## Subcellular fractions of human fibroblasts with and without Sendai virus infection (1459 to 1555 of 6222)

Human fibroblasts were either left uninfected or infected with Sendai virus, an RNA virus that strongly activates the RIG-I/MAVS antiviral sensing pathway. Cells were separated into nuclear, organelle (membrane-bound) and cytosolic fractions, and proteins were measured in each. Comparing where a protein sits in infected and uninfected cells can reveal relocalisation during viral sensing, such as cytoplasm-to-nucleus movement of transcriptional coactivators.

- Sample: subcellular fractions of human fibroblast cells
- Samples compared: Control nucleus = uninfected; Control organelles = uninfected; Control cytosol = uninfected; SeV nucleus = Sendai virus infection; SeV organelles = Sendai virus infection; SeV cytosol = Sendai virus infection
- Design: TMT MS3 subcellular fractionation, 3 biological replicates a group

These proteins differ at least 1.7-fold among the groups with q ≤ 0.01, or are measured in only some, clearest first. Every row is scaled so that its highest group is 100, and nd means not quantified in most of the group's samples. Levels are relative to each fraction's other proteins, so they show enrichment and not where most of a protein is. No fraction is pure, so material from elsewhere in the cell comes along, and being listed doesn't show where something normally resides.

Gene	Protein id	Protein	Control nucleus	Control organelles	Control cytosol	SeV nucleus	SeV organelles	SeV cytosol
SART1	O43290	U4/U6.U5 tri-snRNP-associated protein 1	88	25	18	100	20	16
PHAX	Q9H814	Phosphorylated adapter RNA export protein	46	15	91	39	15	100
PRKD1	Q15139	Serine/threonine-protein kinase D1	17	31	85	20	31	100
MED22	Q15528	Mediator of RNA polymerase II transcription subunit 22	92	19	32	100	16	28
RBCK1	Q9BYM8	RanBP-type and C3HC4-type zinc finger-containing protein 1	16	15	100	19	17	76
HARS1	P12081	Histidine--tRNA ligase, cytoplasmic	17	41	100	15	35	98
ATG16L1	Q676U5	Autophagy-related protein 16-1	19	32	100	20	36	99
DNM1L	O00429	Dynamin-1-like protein	21	35	100	20	40	99
SNRPB2	P08579	U2 small nuclear ribonucleoprotein B''	100	19	16	87	15	17
NRF1	Q16656	Nuclear respiratory factor 1	100	17	35	98	14	30
C19orf53	Q9UNZ5	Leydig cell tumor 10 kDa protein homolog	100	26	16	89	22	16
HIF1AN	Q9NWT6	Hypoxia-inducible factor 1-alpha inhibitor	17	18	100	20	18	99
WDR43	Q15061	WD repeat-containing protein 43	82	20	16	100	16	15
RAB3GAP1	Q15042	Rab3 GTPase-activating protein catalytic subunit	21	33	100	22	36	93
TPP2	P29144	Tripeptidyl-peptidase 2	14	55	97	13	45	100
HNRNPU	Q00839	Heterogeneous nuclear ribonucleoprotein U	100	26	25	95	22	25
SNRPC	P09234	U1 small nuclear ribonucleoprotein C	100	21	13	80	17	12
RRS1	Q15050	Ribosome biogenesis regulatory protein homolog	100	17	14	92	14	11
NR2F1	P10589	COUP transcription factor 1	72	15	21	100	13	17
ZCRB1	Q8TBF4	Zinc finger CCHC-type and RNA-binding motif-containing protein 1	95	18	15	100	18	13
SQSTM1	Q13501	Sequestosome-1	19	30	100	20	31	97
FBLIM1	Q8WUP2	Filamin-binding LIM protein 1	19	14	86	21	16	100
HYPK	Q9NX55	Huntingtin-interacting protein K	11	13	100	11	18	87
CDK12	Q9NYV4	Cyclin-dependent kinase 12	100	28	23	99	25	20
NHERF1	O14745	Na(+)/H(+) exchange regulatory cofactor NHE-RF1	20	29	100	20	34	91
PFDN5	Q99471	Prefoldin subunit 5	18	26	100	19	26	100
ERAL1	O75616	GTPase Era, mitochondrial	76	100	22	71	88	20
ARMC9	Q7Z3E5	LisH domain-containing protein ARMC9	20	34	100	18	36	95
ERLEC1	Q96DZ1	Endoplasmic reticulum lectin 1	67	100	18	66	93	23
AIMP2	Q13155	Aminoacyl tRNA synthase complex-interacting multifunctional protein 2	17	32	100	17	29	99
TBL3	Q12788	Transducin beta-like protein 3	100	23	16	92	19	14
DCTN4	Q9UJW0	Dynactin subunit 4	24	30	97	24	34	100
LDLR	P01130	Low-density lipoprotein receptor	45	100	22	44	91	22
PSMA3	P25788	Proteasome subunit alpha type-3	26	19	91	25	20	100
VPS4B	O75351	Vacuolar protein sorting-associated protein 4B	13	23	88	14	22	100
GLYR1	Q49A26	Cytokine-like nuclear factor N-PAC	100	27	18	100	21	16
IPO11	Q9UI26	Importin-11	18	21	90	18	24	100
RBM28	Q9NW13	RNA-binding protein 28	100	30	21	92	23	22
TLR9	Q9NR96	Toll-like receptor 9	13	11	100	10	11	84
GLT8D1	Q68CQ7	Glycosyltransferase 8 domain-containing protein 1	38	100	17	39	81	17
MAPKAPK3	Q16644	MAP kinase-activated protein kinase 3	11	15	97	9	13	100
CBX8	Q9HC52	Chromobox protein homolog 8	100	24	14	89	17	12
SMC1A	Q14683	Structural maintenance of chromosomes protein 1A	100	28	18	95	23	18
AGPAT3	Q9NRZ7	1-acyl-sn-glycerol-3-phosphate acyltransferase gamma	68	100	13	67	91	12
MTREX	P42285	Exosome RNA helicase MTR4	100	23	24	99	20	25
BRIX1	Q8TDN6	Ribosome biogenesis protein BRX1 homolog	100	20	13	90	15	12
SPG7	Q9UQ90	Mitochondrial inner membrane m-AAA protease component paraplegin	59	100	15	59	85	17
ACTR1A	P61163	Alpha-centractin	25	31	100	24	34	96
HLTF	Q14527	Helicase-like transcription factor	99	27	16	100	19	14
POGZ	Q7Z3K3	Pogo transposable element with ZNF domain	98	21	20	100	22	19
GPSM1	Q86YR5	G-protein-signaling modulator 1	20	24	100	20	29	100
HP1BP3	Q5SSJ5	Heterochromatin protein 1-binding protein 3	95	21	24	100	18	21
PPIH	O43447	Peptidyl-prolyl cis-trans isomerase H	84	21	100	85	19	100
GPAT4	Q86UL3	Glycerol-3-phosphate acyltransferase 4	67	100	20	69	99	21
H2AZ2	Q71UI9	Histone H2A.V	100	14	16	88	12	14
ITGA3	P26006	Integrin alpha-3	59	100	19	60	98	19
NPTN	Q9Y639	Neuroplastin	67	82	19	67	100	17
NTMT1	Q9BV86	N-terminal Xaa-Pro-Lys N-methyltransferase 1	15	16	88	13	20	100
POLE4	Q9NR33	DNA polymerase epsilon subunit 4	58	16	96	50	17	100
KYAT3	Q6YP21	Kynurenine--oxoglutarate transaminase 3	20	27	90	19	25	100
DPF2	Q92785	Zinc finger protein ubi-d4	100	17	24	98	16	19
ATRX	P46100	Transcriptional regulator ATRX	100	24	24	94	22	19
SRSF6	Q13247	Serine/arginine-rich splicing factor 6	100	16	32	97	17	30
SEC61B	P60468	Protein transport protein Sec61 subunit beta	81	100	14	77	85	15
PAIP1	Q9H074	Polyadenylate-binding protein-interacting protein 1	19	29	97	23	31	100
DHX9	Q08211	ATP-dependent RNA helicase A	98	30	20	100	25	20
EWSR1	Q01844	RNA-binding protein EWS	89	14	20	100	19	14
NUDT9	Q9BW91	ADP-ribose pyrophosphatase, mitochondrial	20	26	90	18	25	100
RABL2A	Q9UBK7	Rab-like protein 2A	9	23	100	10	23	99
PSMD2	Q13200	26S proteasome non-ATPase regulatory subunit 2	25	24	97	26	23	100
LSM1	O15116	U6 snRNA-associated Sm-like protein LSm1	16	29	100	18	33	93
SF3B2	Q13435	Splicing factor 3B subunit 2	100	21	28	98	22	25
GOLGA7	Q7Z5G4	Golgin subfamily A member 7	63	100	20	61	97	18
BIN1	O00499	Myc box-dependent-interacting protein 1	21	29	97	22	32	100
FAM118B	Q9BPY3	Protein FAM118B	39	18	85	34	20	100
PSMC1	P62191	26S proteasome regulatory subunit 4	29	24	95	29	22	100
BPNT1	O95861	3'(2'),5'-bisphosphate nucleotidase 1	13	20	100	11	22	97
BTN2A1	Q7KYR7	Butyrophilin subfamily 2 member A1	54	93	17	60	100	19
RTL8C	A6ZKI3	Retrotransposon Gag-like protein 8C	14	24	86	16	31	100
TNPO1	Q92973	Transportin-1	22	29	91	19	32	100
BCLAF1	Q9NYF8	Bcl-2-associated transcription factor 1	96	20	23	100	18	19
GTPBP4	Q9BZE4	GTP-binding protein 4	84	22	21	100	19	16
TARDBP	Q13148	TAR DNA-binding protein 43	96	28	24	100	27	17
FLII	Q13045	Protein flightless-1 homolog	25	27	100	24	29	96
KIFBP	Q96EK5	KIF-binding protein	21	26	100	21	26	96
FLOT1	O75955	Flotillin-1	53	100	21	52	99	21
HUWE1	Q7Z6Z7	E3 ubiquitin-protein ligase HUWE1	36	22	100	37	23	100
NOP16	Q9Y3C1	Nucleolar protein 16	94	30	21	100	29	18
PSMA4	P25789	Proteasome subunit alpha type-4	32	18	91	35	17	100
EFL1	Q7Z2Z2	Elongation factor-like GTPase 1	17	41	94	17	37	100
AVL9	Q8NBF6	Late secretory pathway protein AVL9 homolog	19	51	100	18	45	96
LPCAT4	Q643R3	Lysophospholipid acyltransferase LPCAT4	76	98	16	72	100	17
COL1A1	P02452	Collagen alpha-1(I) chain	86	100	20	64	71	18
MDC1	Q14676	Mediator of DNA damage checkpoint protein 1	97	20	25	100	17	22
NPM1	P06748	Nucleophosmin	100	21	27	91	20	24
RRP1B	Q14684	Ribosomal RNA processing protein 1 homolog B	100	25	17	91	19	20
STRAP	Q9Y3F4	Serine-threonine kinase receptor-associated protein	24	25	99	23	28	100